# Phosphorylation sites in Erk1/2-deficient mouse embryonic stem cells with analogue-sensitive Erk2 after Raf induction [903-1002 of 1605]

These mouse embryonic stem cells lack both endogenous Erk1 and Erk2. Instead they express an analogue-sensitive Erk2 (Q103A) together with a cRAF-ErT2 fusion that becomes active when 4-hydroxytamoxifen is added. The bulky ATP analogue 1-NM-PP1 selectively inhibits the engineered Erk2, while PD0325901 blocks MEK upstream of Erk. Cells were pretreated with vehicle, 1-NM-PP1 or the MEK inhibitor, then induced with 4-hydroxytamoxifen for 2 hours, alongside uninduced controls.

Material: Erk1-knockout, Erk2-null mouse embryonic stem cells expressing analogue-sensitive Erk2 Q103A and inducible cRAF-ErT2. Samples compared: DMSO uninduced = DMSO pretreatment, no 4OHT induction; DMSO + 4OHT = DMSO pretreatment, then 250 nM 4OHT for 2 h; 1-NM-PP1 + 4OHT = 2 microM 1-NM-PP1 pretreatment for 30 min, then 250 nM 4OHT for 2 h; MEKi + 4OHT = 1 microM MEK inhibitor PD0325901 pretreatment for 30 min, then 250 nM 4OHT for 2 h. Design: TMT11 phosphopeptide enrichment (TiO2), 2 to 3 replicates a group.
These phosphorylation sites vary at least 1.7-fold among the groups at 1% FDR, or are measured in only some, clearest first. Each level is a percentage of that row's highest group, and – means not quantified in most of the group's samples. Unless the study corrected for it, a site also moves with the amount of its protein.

| Symbol | Site | Protein id | Description | DMSO uninduced | DMSO + 4OHT | 1-NM-PP1 + 4OHT | MEKi + 4OHT |
| --- | --- | --- | --- | --- | --- | --- | --- |
| Map1b | S1789 | P14873 | Microtubule-associated protein 1B | 38 | 100 | 61 | 44 |
| Ahnak | S5629 | E9Q616 | AHNAK nucleoprotein | 53 | 100 | 39 | 38 |
| Trpm7 | T1466 | Q923J1 | Transient receptor potential cation channel subfamily M member 7 | 39 | 35 | 67 | 100 |
| H2ax | S140 | P27661 | Histone H2AX | 100 | 76 | 50 | 40 |
| Rab11fip5 | S545 | Q8R361 | Rab11 family-interacting protein 5 | 100 | 38 | 40 | 44 |
| Zmym4 | S1543 | A2A791 | Zinc finger MYM-type protein 4 | 100 | 77 | 45 | 32 |
| Dmtn | S152 | Q9WV69 | Dematin | 47 | 100 | 48 | 39 |
| Zc3h13 | S1093 | E9Q784 | Zinc finger CCCH domain-containing protein 13 | 100 | 41 | 52 | 84 |
| Prrc2c | S882 | Q3TLH4 | Protein PRRC2C | 49 | 100 | 45 | 49 |
| Zc3h13 | S1297 | E9Q784 | Zinc finger CCCH domain-containing protein 13 | 100 | 41 | 51 | 37 |
| Bicra | S1089 | F8VPZ9 | BRD4-interacting chromatin-remodeling complex-associated protein | 33 | 100 | 37 | 62 |
| Zc3h13 | S1357 | E9Q784 | Zinc finger CCCH domain-containing protein 13 | 100 | 48 | 61 | 36 |
| Fgd1 | S714 | P52734 | FYVE, RhoGEF and PH domain-containing protein 1 | 46 | 100 | 64 | 54 |
| Ints12 | S377 | Q9D168 | Integrator complex subunit 12 | 100 | 57 | 45 | 36 |
| Mdh1 | S333 | P14152 | Malate dehydrogenase, cytoplasmic | 32 | 100 | 52 | 59 |
| Prrc2a | S454 | Q7TSC1 | Protein PRRC2A | 40 | 100 | 40 | 42 |
| Slc23a2 | T647 | Q9EPR4 | Solute carrier family 23 member 2 | 100 | 67 | 43 | 34 |
| Nrbp1 | T232 | Q99J45 | Nuclear receptor-binding protein | 100 | 46 | 68 | 87 |
| Plch1 | T569 | Q4KWH5 | 1-phosphatidylinositol 4,5-bisphosphate phosphodiesterase eta-1 | 48 | 34 | 44 | 100 |
| Add1 | T614 | Q9QYC0 | Alpha-adducin | 40 | 76 | 57 | 100 |
| MYL9/MYL12B/MYL12A | T19 and/or S29 | P24844 | Myosin regulatory light polypeptide 9 | 32 | 41 | 67 | 100 |
| Sae1 | S189 | Q9R1T2 | SUMO-activating enzyme subunit 1 | 57 | 100 | 66 | 35 |
| Prrc2c | T2634 | Q3TLH4 | Protein PRRC2C | 36 | 34 | 49 | 100 |
| Nol8 | S716 | Q3UHX0 | Nucleolar protein 8 | 42 | 100 | 53 | 65 |
| Slc9a1 | S801 | Q61165 | Sodium/hydrogen exchanger 1 | 56 | 100 | 67 | 48 |
| Irs2 | S388 | P81122 | Insulin receptor substrate 2 | 58 | 100 | 64 | 37 |
| Trmt44 | S76 | Q9D2Q2 | Probable tRNA (uracil-O(2)-)-methyltransferase | 45 | 100 | 47 | 41 |
| Phrf1 | S622 | A6H619 | PHD and RING finger domain-containing protein 1 | 100 | 64 | 54 | 43 |
| Acin1 | S655 | Q9JIX8 | Apoptotic chromatin condensation inducer in the nucleus | 65 | 32 | 56 | 100 |
| Prrc2b | S417 | Q7TPM1 | Protein PRRC2B | 48 | 100 | 74 | 50 |
| Bptf | S1388 | A2A654 | Bromodomain PHD finger transcription factor | 66 | 100 | 69 | 34 |
| Mark2 | S40 | Q05512 | Serine/threonine-protein kinase MARK2 | 63 | 100 | 59 | 48 |
| Nav2 | S1173 | E9Q842 |  | 48 | 100 | 54 | 46 |
| Arhgef12 | S1327 | Q8R4H2 | Rho guanine nucleotide exchange factor 12 | 66 | 100 | 60 | 40 |
| Plekha7 | Y662 | Q3UIL6 | Pleckstrin homology domain-containing family A member 7 | 59 | 42 | 62 | 100 |
| Mepce | S126 | Q8K3A9 | 7SK snRNA methylphosphate capping enzyme | 41 | 100 | 36 | 34 |
| Zc3h13 | S1090 | E9Q784 | Zinc finger CCCH domain-containing protein 13 | 100 | 42 | 53 | 86 |
| VCPIP1 | S1000 | Q96JH7 | Deubiquitinating protein VCPIP1 | 100 | 48 | 85 | 79 |
| Ets2 | S297 | P15037 | Protein C-ets-2 | 46 | 100 | 84 | 49 |
| Srrm2 | S785 | Q8BTI8 | Serine/arginine repetitive matrix protein 2 | 100 | 70 | 58 | 41 |
| Prr14l | S1053 | E9Q7C4 | Proline rich 14-like | 40 | 100 | 39 | 46 |
| Niban1 | S580 | Q3UW53 | Protein Niban 1 | 87 | 47 | 81 | 100 |
| Cdk13 | T1056 | Q69ZA1 | Cyclin-dependent kinase 13 | 35 | 36 | 70 | 100 |
| Top2b | S1460 | Q64511 | DNA topoisomerase 2-beta | 42 | 53 | 74 | 100 |
| Ino80 | T1530 | Q6ZPV2 | Chromatin-remodeling ATPase INO80 | 43 | 59 | 71 | 100 |
| Cep170/Plin5 | S1152 | Q6A065 | Centrosomal protein of 170 kDa | 48 | 100 | 61 | 54 |
| Sqstm1 | T269 | Q64337 | Sequestosome-1 | 43 | 100 | 48 | 48 |
| Arhgap19 | S422 | Q8BRH3 | Rho GTPase-activating protein 19 | 49 | 100 | 59 | 52 |
| Rexo1 | S902 | Q7TT28 | RNA exonuclease 1 homolog | 37 | 42 | 64 | 100 |
| Pakap | S964 | O54931 | PALM2-AKAP2 fusion protein | 39 | 100 | 45 | 36 |
| Larp4b | S628 | Q6A0A2 | La-related protein 4B | 51 | 100 | 53 | 46 |
| Ddi2 | S127 | A2ADY9 | Protein DDI1 homolog 2 | 59 | 100 | 54 | 42 |
| Ect2 | S376 | Q07139 | Protein ECT2 | 48 | 75 | 85 | 100 |
| Alms1 | S2416 | Q8K4E0 | Centrosome-associated protein ALMS1 | 42 | 69 | 84 | 100 |
| Bod1l | S632 | E9Q6J5 | Biorientation of chromosomes in cell division protein 1-like 1 | 42 | 100 | 47 | 38 |
| VCPIP1 | S757 | Q96JH7 | Deubiquitinating protein VCPIP1 | 42 | 54 | 64 | 100 |
| Mtmr7 | S601 | Q9Z2C9 | Phosphatidylinositol-3-phosphate phosphatase MTMR7 | 51 | 75 | 100 | 52 |
| Dync1h1 | S4366 | Q9JHU4 | Cytoplasmic dynein 1 heavy chain 1 | 49 | 100 | 76 | 66 |
| Numa1 | S1835 | E9Q7G0 | Nuclear mitotic apparatus protein 1 | 100 | 52 | 47 | 38 |
| Armcx2 | S104 | Q6A058 | Armadillo repeat-containing X-linked protein 2 | 47 | 100 | 51 | 51 |
| Ampd2 | S63 | Q9DBT5 | AMP deaminase 2 | 36 | 85 | 74 | 100 |
| Raph1 | S611 | F2Z3U3 | Ras association (RalGDS/AF-6) and pleckstrin homology domains 1 | 50 | 100 | 56 | 43 |
| Orc1 | S258 | Q9Z1N2 | Origin recognition complex subunit 1 | 100 | 37 | 61 | 52 |
| Kat6b | S356 | Q8BRB7 | Histone acetyltransferase KAT6B | 53 | 100 | 56 | 49 |
| NEO1 | T1399 | Q92859 | Neogenin | 70 | 44 | 83 | 100 |
| Lysmd2 | S31 | Q9D7V2 | LysM and putative peptidoglycan-binding domain-containing protein 2 | 42 | 93 | 67 | 100 |
| Wdtc1 | S513 | Q80ZK9 | WD and tetratricopeptide repeats protein 1 | 60 | 100 | 84 | 42 |
| Ect2 | S372 | Q07139 | Protein ECT2 | 46 | 80 | 93 | 100 |
| Setd1b | S1676 and/or S1682 | Q8CFT2 | Histone-lysine N-methyltransferase SETD1B | 100 | 47 | 48 | 38 |
| Lbr | S90 | Q3U9G9 | Delta(14)-sterol reductase LBR | 100 | 35 | 47 | 40 |
| Palld | S1126 and/or S1129 | Q9ET54 | Palladin | 39 | 100 | 43 | 41 |
| Tra2a | S20 | Q6PFR5 | Transformer-2 protein homolog alpha | 100 | 89 | 61 | 39 |
| Akap13 | S583 | E9Q394 | A-kinase anchor protein 13 | 51 | 100 | 55 | 49 |
| Cobl | S309 | Q5NBX1 | Protein cordon-bleu | 93 | 41 | 76 | 100 |
| Bcl10 | S138 | Q9Z0H7 | B-cell lymphoma/leukemia 10 | 100 | 91 | 58 | 36 |
| Zc3h14 | T481 | Q8BJ05 | Zinc finger CCCH domain-containing protein 14 | 46 | 100 | 50 | 48 |
| Znf521 | T615 | Q6KAS7 | Zinc finger protein 521 | 43 | 100 | 62 | 51 |
| Ahnak | S5522 | E9Q616 | AHNAK nucleoprotein | 46 | 37 | 75 | 100 |
| Nfkb1 | T942 | P25799 | Nuclear factor NF-kappa-B p105 subunit | 42 | 100 | 52 | 34 |
| Plekho2 | S493 | Q8K124 | Pleckstrin homology domain-containing family O member 2 | 35 | 35 | 54 | 100 |
| Lin9 | S65 | Q8C735 | Protein lin-9 homolog | 45 | 100 | 56 | 36 |
| Gigyf1 | S228 | Q99MR1 | GRB10-interacting GYF protein 1 | 94 | 100 | 63 | 37 |
| Retreg3 | S28 | Q9CQV4 | Reticulophagy regulator 3 | 72 | 100 | 70 | 43 |
| Tom1 | S464 | O88746 | Target of Myb1 membrane trafficking protein | 59 | 100 | 50 | 41 |
| Eif4b | S497 | Q8BGD9 | Eukaryotic translation initiation factor 4B | 47 | 100 | 41 | 39 |
| Atg2b | S496 | Q80XK6 | Autophagy-related protein 2 homolog B | 59 | 100 | 62 | 44 |
| Numa1 | S1974 | E9Q7G0 | Nuclear mitotic apparatus protein 1 | 61 | 100 | 55 | 39 |
| Spen | S766 | Q62504 | Msx2-interacting protein | 100 | 72 | 51 | 40 |
| Tgs1 | S431 | Q923W1 | Trimethylguanosine synthase | 65 | 48 | 78 | 100 |
| Dnajc6 | S595 | Q80TZ3 | Auxilin | 61 | 100 | 59 | 50 |
| Huwe1 | S3922 and/or T3927 and/or T3930 | Q7TMY8 | E3 ubiquitin-protein ligase HUWE1 | 48 | 100 | 59 | 45 |
| Cep128 | S989 | Q8BI22 | Centrosomal protein of 128 kDa | 39 | 39 | 62 | 100 |
| Kat6b | T358 | Q8BRB7 | Histone acetyltransferase KAT6B | 51 | 100 | 60 | 52 |
| Srgap2 | S206 | Q91Z67 | SLIT-ROBO Rho GTPase-activating protein 2 | 65 | 100 | 55 | 46 |
| Pym1 | T6 | Q8CHP5 | Partner of Y14 and mago | 100 | 89 | 60 | 45 |
| Ptpn3 | S357 and/or S359 | A2ALK8 | Tyrosine-protein phosphatase non-receptor type 3 | 36 | 100 | 66 | 40 |
| Ahctf1 | S1928 | Q8CJF7 | Protein ELYS | 61 | 100 | 67 | 49 |
| Gli1 | S1001 | P47806 | Zinc finger protein GLI1 | 49 | 100 | 47 | 43 |
| Srrm1 | S793 | Q52KI8 | Serine/arginine repetitive matrix protein 1 | 59 | 35 | 54 | 100 |
| PPP2R5E | S32 | Q16537 | Serine/threonine-protein phosphatase 2A 56 kDa regulatory subunit epsilon isoform | 53 | 100 | 52 | 44 |